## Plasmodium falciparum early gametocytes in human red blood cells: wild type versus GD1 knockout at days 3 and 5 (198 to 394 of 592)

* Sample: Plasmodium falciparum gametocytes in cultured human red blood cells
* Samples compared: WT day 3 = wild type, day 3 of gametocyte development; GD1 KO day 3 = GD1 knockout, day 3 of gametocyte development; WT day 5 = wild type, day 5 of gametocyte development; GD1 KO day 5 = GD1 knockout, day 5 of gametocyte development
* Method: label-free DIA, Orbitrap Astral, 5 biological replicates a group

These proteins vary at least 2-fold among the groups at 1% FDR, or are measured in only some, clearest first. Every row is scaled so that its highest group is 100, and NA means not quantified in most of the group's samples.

gene name,accession,description,WT day 3,GD1 KO day 3,WT day 5,GD1 KO day 5
PF3D7_1142300,Q8IHU2,Uncharacterized protein,67,43,100,54
PFS12P,C6KSX1,Surface protein P12p,64,38,100,62
PF3D7_0313100,O77341,"Ubiquitin-protein ligase, putative",63,100,36,75
PF3D7_0318400,O77373,Uncharacterized protein,31,NA,100,21
PF3D7_0928100,Q8I2M8,Enkurin domain-containing protein,43,33,100,95
PF3D7_0604000,C6KSN8,Uncharacterized protein,70,47,100,51
PF3D7_1440600,A0A144A207,"Protein SOC3, putative",53,29,100,45
PF3D7_1232200,Q8I5A0,Dihydrolipoyl dehydrogenase,36,53,100,77
PF3D7_0934700,Q8I2H1,"UBX domain-containing protein, putative",100,60,86,47
PF3D7_0803400,Q8IAN4,"DNA repair and recombination protein RAD54, putative",74,100,40,71
MAL8P1.12,Q8IBB8,Uncharacterized protein MAL8P1.12,38,32,100,38
PF3D7_0317500,O77382,Kinesin-5,51,100,45,93
PF3D7_1342100,Q8IDR8,Aconitate hydratase,42,52,90,100
PF3D7_1302100,Q8IEU2,Gamete antigen 27/25,25,34,65,100
MAL13P1.336,Q8ID39,Uncharacterized protein MAL13P1.336,100,88,68,47
PF3D7_1143100,Q8IHT5,"AP2 domain transcription factor AP2-O, putative",59,41,100,49
PF3D7_1215700,Q8I5Q0,Uncharacterized protein,38,28,100,28
PF3D7_1427500,Q8ILI9,"DNA mismatch repair protein MSH2, putative",50,95,45,100
PF3D7_1319600,A0A5K1K8F4,"ACDC domain-containing protein, putative",79,45,100,55
PF3D7_1236000,Q8I563,"Vesicle transport v-SNARE protein VTI1, putative",65,42,100,51
PF3D7_0509400,Q8I410,DNA-directed RNA polymerase subunit,57,100,42,66
PF3D7_0303700,O97227,Dihydrolipoamide acetyltransferase component of pyruvate dehydrogenase complex,39,42,100,71
FP2A,Q8I6U4,Falcipain-2a,72,100,44,56
PF3D7_0611300,C6KSV8,"ATP synthase-associated protein, putative",56,40,100,51
PF3D7_1143000,C6S3G2,"Alpha/beta hydrolase, putative",39,39,100,79
PF3D7_1442700,Q8IL44,Uncharacterized protein,33,38,100,60
PF3D7_1107900,Q8IIS3,"Mechanosensitive ion channel protein, putative",50,38,100,45
PF3D7_0403900,Q8I1Z0,"SET domain protein, putative",64,40,100,41
PF3D7_1224400,Q8I5H3,"WD repeat-containing protein, putative",70,100,43,60
PF3D7_0911100,Q8I341,START domain-containing protein,77,46,100,58
PF3D7_1317200,Q8IEE4,"AP2 domain transcription factor AP2-FG, putative",77,53,100,46
PF3D7_1452800,Q8IKU8,Uncharacterized protein,59,36,100,63
PF3D7_1356800,Q8IDD4,"Serine/threonine protein kinase, putative",68,42,100,57
PF3D7_0410500,Q9U0I3,Uncharacterized protein,40,23,100,48
PF3D7_0104700,Q8I292,"Major facilitator superfamily-related transporter, putative",19,NA,100,19
PF3D7_1476100,Q8IK77,Early transcribed membrane protein 14.2,NA,38,23,100
PF3D7_1142800,Q8IHT7,"ATP synthase-associated protein, putative",63,46,100,55
PF3D7_1426300,C6S3I1,"Dynein intermediate chain, putative",32,NA,100,18
PF3D7_0706700,C0H4L8,"DNA mismatch repair protein MSH2, putative",57,28,100,51
PF3D7_0830400,Q8IBD0,"CRA domain-containing protein, putative",60,100,38,76
PF3D7_0715500,Q8IBU5,"ATP synthase subunit epsilon, mitochondrial, putative",56,42,100,52
PF3D7_0315400,O97269,Uncharacterized protein,62,100,38,62
PF3D7_1215000,Q8I5Q6,,39,43,100,74
PF3D7_1006100,A0A143ZX72,"CCR4-NOT transcription complex subunit 5, putative",66,38,100,36
PF3D7_1005500,A0A143ZY29,"Regulator of nonsense transcripts 1, putative",56,44,100,42
PF3D7_0929600,Q8I2L4,"G2 protein, putative",54,27,100,43
PF3D7_1108500,Q8IIR8,"Succinate--CoA ligase [ADP-forming] subunit alpha, mitochondrial",46,54,100,78
PF3D7_1476800,Q8IK68,"Lysophospholipase, putative",29,51,31,100
PF3D7_1339300,A0A5K1K8I2,Uncharacterized protein,58,100,32,52
PF3D7_0722600,Q8IBM7,"U3 small nucleolar RNA-associated protein 7, putative",66,100,42,67
PF3D7_0615500,C6KSZ6,Cyclin-dependent kinase 2 homolog,43,34,100,54
PF3D7_0214300,O96223,Uncharacterized protein,56,100,41,66
PF3D7_1310000,Q8IEL5,"ATP synthase subunit O, mitochondrial, putative",65,42,100,53
PF3D7_0909200,Q8I360,GDP-fucose protein O-fucosyltransferase 2,49,58,32,100
PF3D7_0820300,Q8IB38,Uncharacterized protein,100,44,47,31
PF3D7_1356500,Q8IDD7,Uncharacterized protein,33,25,100,73
PF3D7_1038900,Q8IJ22,"Esterase, putative",39,65,59,100
PF3D7_1235000,Q8I572,"PIH1 domain-containing protein, putative",21,18,100,23
PF3D7_1311300,Q8I6T7,ATP synthase subunit gamma,59,37,100,50
PF3D7_1359600,A0A5K1K8U0,K Homology domain-containing protein,47,100,45,81
PF3D7_0105900,Q8I282,3'-5' exonuclease,84,36,100,30
PF3D7_0816300,C0H4U8,Generative cell specific-1/HAP2 domain-containing protein,17,18,100,15
PF3D7_1322800,A0A5K1K836,Uncharacterized protein,70,46,100,51
PF3D7_0525300,Q8I3L2,Uncharacterized protein,61,39,100,49
PF3D7_0925100,Q8I2Q7,Uncharacterized protein,38,67,34,100
PF3D7_0616000,C6KT01,pyridoxal kinase,100,76,39,43
PF3D7_0806200,C0H4S1,"Dpy-19-like C-mannosyltransferase, putative",56,40,100,51
PF3D7_1478600,Q8IK49,EMP1-trafficking protein,78,100,44,54
PF3D7_0422600,Q8IFP0,Uncharacterized protein,60,39,100,52
PF3D7_1222600,Q8I5I9,AP2 domain transcription factor AP2-G,100,87,46,53
PF3D7_1032100,Q8IJ85,"mRNA-decapping enzyme subunit 1, putative",62,49,100,52
PF3D7_1311100,Q8IEK6,Meiosis-specific nuclear structural protein 1,55,27,100,53
PF3D7_0709400,Q8IBZ5,Cg7 protein,46,86,58,100
PF3D7_1208000,Q8I5W7,"Apicoplast ribosomal protein L29, putative",58,99,39,100
GCbeta,Q8IDA0,Guanylate cyclase beta,77,50,100,42
PF3D7_1235700,Q8I0V2,ATP synthase subunit beta,48,39,100,56
PF3D7_1303000,Q8IET5,"ATP synthase-associated protein, putative",63,46,100,54
PF3D7_0103200,Q8I2A8,Nucleoside transporter 4,61,49,100,49
PF3D7_0414500,Q8I1U3,"RNA-binding protein, putative",100,43,79,38
PF3D7_1444100,Q8IL30,MSP domain-containing protein,54,43,100,40
PF3D7_0715200,Q8IBU8,Uncharacterized protein,91,50,100,54
GCalpha,Q8IHY1,Guanylate cyclase alpha,52,46,100,72
PFS47,Q8IDN0,Female gametocyte surface protein P47,53,49,100,68
PF3D7_0303400,O97224,Palmitoyltransferase,59,45,100,60
PF3D7_1358400,A0A5K1K9A9,Uncharacterized protein,60,41,100,48
PF3D7_0304500,O97232,1-cys-glutaredoxin-like protein-1,42,60,62,100
PF3D7_0217100,O96252,ATP synthase subunit alpha,65,43,100,59
PF3D7_1365400,Q8ID54,Ubiquitin-activating enzyme,70,47,100,54
PF3D7_0216000,O96239,"DEAD/DEAH box helicase, putative",49,45,100,60
PF3D7_0624900,C6KT85,"GAS8-like protein, putative",46,34,100,24
PF3D7_0211400,Q7KWI9,Beta-ketoacyl-ACP synthase III,34,90,31,100
PF3D7_1454200,Q8IKT7,Uncharacterized protein,70,100,45,69
PF3D7_0615300,C6KSZ4,"GPI-anchored wall transfer protein 1, putative",51,40,100,50
ICP,Q8I333,Falstatin,91,56,100,48
PF3D7_1447100,Q8IL01,Uncharacterized protein,63,100,24,43
PF3D7_1212800,Q8I5S5,"Succinate dehydrogenase [ubiquinone] iron-sulfur subunit, mitochondrial",55,47,100,65
PF3D7_1215400,Q8I5Q2,Uncharacterized protein,65,42,100,50
PF3D7_0825000,C0H4X7,Uncharacterized protein,68,100,49,85
PF3D7_0802100,Q8IAM1,"AP2 domain transcription factor, putative",63,48,100,55
lipA,Q8IDQ0,"Lipoyl synthase, apicoplast",47,100,30,74
PF3D7_0408600,Q9U0K0,Sporozoite invasion-associated protein 1,42,71,49,100
PF3D7_1467800,Q8IKF9,IMS import disulfide relay-system CHCH-CHCH-like Cx9C domain-containing protein,70,44,100,58
PF3D7_0213200,O96213,Transmembrane protein,68,50,100,53
PF3D7_0208200,O96169,KRR1 small subunit processome component,72,100,48,52
PF3D7_0912000,Q8I332,Uncharacterized protein,46,100,36,59
PF3D7_0910300,Q8I349,Uncharacterized protein,70,50,100,53
PF3D7_1251500,A0A144A382,"ATP-dependent RNA helicase DRS1, putative",100,100,64,48
MIT1,Q8IIG4,Mitochondrial inner membrane magnesium transporter MIT1,52,94,45,100
PF3D7_0602300,C6KSM3,"Liver merozoite formation protein, putative",39,100,31,75
PF3D7_1027100,Q8IJD2,"U3 small nucleolar ribonucleoprotein protein MPP10, putative",73,100,44,68
PF3D7_1237600,A0A144A0C0,"Periodic tryptophan protein 1, putative",100,71,68,45
PF3D7_1122500,Q8IIE1,Uncharacterized protein,47,81,57,100
PF3D7_1019300,A0A144A1F0,"Zinc finger protein, putative",37,72,44,100
PF3D7_1458500,Q8IKP6,"Spindle assembly abnormal protein 4, putative",47,76,56,100
PF3D7_1233400,A0A144A1C7,Uncharacterized protein,41,39,100,44
SODB,Q8IAY6,Superoxide dismutase [Fe],43,65,78,100
PF3D7_0310500,O77360,"ATP-dependent RNA helicase DHX57, putative",70,62,100,49
PF3D7_0927100,Q8I2N8,Uncharacterized protein,63,49,100,54
PF3D7_0516800,Q8I3U0,"AP2 domain transcription factor AP2-O2, putative",59,48,100,63
PF3D7_1240000,Q8I523,3-hydroxyisobutyryl-CoA hydrolase,49,46,100,100
PF3D7_1326000,A0A5K1K9E9,Uncharacterized protein,67,47,100,56
PF3D7_0217000,O96251,Uncharacterized protein,29,17,100,31
PF3D7_1221900,Q8I5J4,Uncharacterized protein,88,100,46,62
PF3D7_1445800,Q8IL15,SSD domain-containing protein,41,58,55,100
PF3D7_1445000,Q8IL23,"Prolyl hydroxylase-like protein, putative",61,48,100,56
PF3D7_0731800,C0H4Q4,"Alpha/beta hydrolase, putative",59,48,100,76
PF3D7_1477700,Q8IK58,Plasmodium RESA N-terminal domain-containing protein,73,100,46,68
PF3D7_1429200,Q8ILH2,"AP2 domain transcription factor AP2-O3, putative",71,38,100,54
PF3D7_0913400,Q8I318,Translation elongation factor P/YeiP central domain-containing protein,36,51,88,100
PF3D7_0520800,A0A5K1K8L5,Uncharacterized protein,64,100,50,73
PF3D7_1029900,Q8IJA6,Origin recognition complex subunit 3,45,35,100,60
PF3D7_1208100,Q8I5W6,U3 small nucleolar RNA-associated protein 20 domain-containing protein,61,100,50,67
PF3D7_0906400,Q8I385,"Dynein intermediate light chain, putative",63,35,100,56
PF3D7_0422200,Q8IFP4,Erythrocyte membrane-associated antigen,54,52,100,50
PF3D7_1212000,Q8I5T2,Glutathione peroxidase,62,100,44,85
PF3D7_1009200,Q8IJV3,"Ribonuclease, putative",60,46,100,57
PF3D7_1201700,Q8I628,Uncharacterized protein,42,27,100,61
Sir2A,Q8IE47,NAD-dependent protein deacylase Sir2A,51,47,100,89
PF3D7_1334400,Q8IDY4,MSP7-like protein,40,80,28,100
PF3D7_0413500,Q8I1V2,"Serine/threonine-protein phosphatase PGAM5, mitochondrial",48,71,61,100
PF3D7_1142200,Q8IHU3,Uncharacterized protein,66,100,15,33
PF3D7_1111800,Q8IIP5,"Peptidyl-prolyl cis-trans isomerase, putative",56,48,100,58
PF3D7_0522600,Q8I3N7,Inner membrane complex protein,63,47,100,52
PF3D7_0522100,Q8I3P2,Uncharacterized protein,66,43,100,57
PF3D7_1465000,Q8IKI8,"Cytochrome c oxidase subunit ApiCOX25, putative",60,48,100,56
PF3D7_0932000,C0H583,Uncharacterized protein,97,45,100,62
PF3D7_1022500,Q8I6U7,Citrate synthase,54,45,100,66
PF3D7_1417900,C6S3H7,"ATP synthase-associated protein, putative",56,42,100,57
PF3D7_1125600,C6S3G9,Uncharacterized protein,61,47,100,58
PF3D7_0930900,C0H578,"NifU-like protein, putative",35,41,100,71
PF3D7_1460100,Q8IKN0,FYVE and coiled-coil domain-containing protein,75,49,100,60
PF3D7_1462600,Q8IKK8,Uncharacterized protein,44,20,100,32
PF07_0021,Q8IC19,Uncharacterized protein PF07_0021,74,45,100,77
PF3D7_1345700,Q8I6T2,Isocitrate dehydrogenase [NADP],47,68,89,100
DPAP1,Q8IIJ9,Dipeptidyl aminopeptidase 1,62,100,45,55
PF3D7_1107600,Q8IIS6,Uncharacterized protein,44,29,100,39
PF3D7_1404500,Q8IM49,"rRNA biogenesis protein RRP5, putative",69,100,47,71
PF3D7_0207100,O96160,Uncharacterized protein PF3D7_0207100,57,46,100,52
PF3D7_0513900,Q8I3W8,Uncharacterized protein,100,61,75,37
PF3D7_0523300,Q8I3N1,"Cytochrome c oxidase subunit ApiCOX18, putative",72,50,100,51
PF3D7_1008500,Q8IJV9,"Protein GPR89, putative",52,42,100,61
PF3D7_0204900,O96145,"2-methoxy-6-polyprenyl-1,4-benzoquinol methylase, mitochondrial",57,39,100,48
PF3D7_1325200,Q8IE66,L-lactate dehydrogenase,33,17,100,66
PF3D7_1242400,Q8I505,"GAS8-like protein, putative",40,NA,100,17
PF3D7_1216500,Q8I5P2,Male development gene 1,65,41,100,77
PF3D7_0312200,O77346,"Tetratricopeptide repeat protein, putative",73,48,100,38
PF3D7_1416000,A0A144A2E6,Uncharacterized protein,29,NA,100,32
PF3D7_0521100,Q8I3Q1,Uncharacterized protein,39,32,100,29
PF3D7_0815400,Q8IAZ1,"ATP synthase-associated protein, putative",65,47,100,59
PF3D7_0311400,O77365,"Kinase-related protein PKRP, putative",45,30,100,34
PF3D7_0821500,Q8IB49,"Ribosomal RNA small subunit methyltransferase NEP1, putative",79,100,41,53
PF3D7_1477400,Q8IK61,Uncharacterized protein,65,100,31,58
PF3D7_1141000,Q8IHV5,Uncharacterized protein,50,36,100,41
PF3D7_1230300,Q8I5B7,"Subpellicular microtubule protein 2, putative",62,30,100,49
PF3D7_1413000,Q8ILW4,Myb-like domain-containing protein,33,52,99,100
PF3D7_1126600,Q8II98,"Steryl ester hydrolase, putative",62,45,100,59
PF3D7_1345300,C0H5H3,Uncharacterized protein,43,31,100,44
PF3D7_1414900,Q8ILU7,"ATP-dependent protease, putative",59,49,100,64
PF3D7_1423700,Q8ILL5,NTF2 domain-containing protein,64,54,100,50
PF3D7_1144700,Q8IHS0,"Apicoplast import protein Tic20, putative",56,100,31,85
PF3D7_1251400,Q8I4S0,Uncharacterized protein,63,45,100,52
PF3D7_1206500,Q8I5Y0,"Tat binding protein 1(TBP-1)-interacting protein, putative",63,33,100,42
PF3D7_0934300,Q8I2H5,"ATP synthase-associated protein, putative",70,48,100,51
PF3D7_1018800,Q8IJL4,DUF155 domain-containing protein,68,49,100,74
PF3D7_1314400,Q8IEH0,Uncharacterized protein,55,47,100,54
PF3D7_0923500,Q8I2S1,Cyclin-dependent kinases regulatory subunit,37,29,100,48
PF3D7_1321900,Q8IE97,Uncharacterized protein,65,100,48,97
PF3D7_1012300,Q8IJS2,"Cytochrome b-c1 complex subunit 7, putative",58,45,100,59
PF3D7_0322600,O97322,G domain-containing protein,53,36,100,34
PF3D7_0722800,Q8IBM5,Uncharacterized protein,64,58,32,100
PF3D7_1146800,Q8IHQ0,Uncharacterized protein,76,50,100,60
PF3D7_0802300,Q8IAM3,"Periodic tryptophan protein 2, putative",71,100,49,71
PF3D7_1440100,Q8IL69,Rad21/Rec8-like protein N-terminal domain-containing protein,49,100,48,79
PF3D7_1346600,A0A5K1K8Y5,DUF6827 domain-containing protein,65,47,100,54
LipL1,Q8IEG9,Lipoate--protein ligase 1,50,64,75,100
PF3D7_1023600,Q8IJG9,DUF4200 domain-containing protein,58,34,100,31
PF3D7_0218200,C6S3B8,"SUZ domain-containing protein, putative",66,55,100,50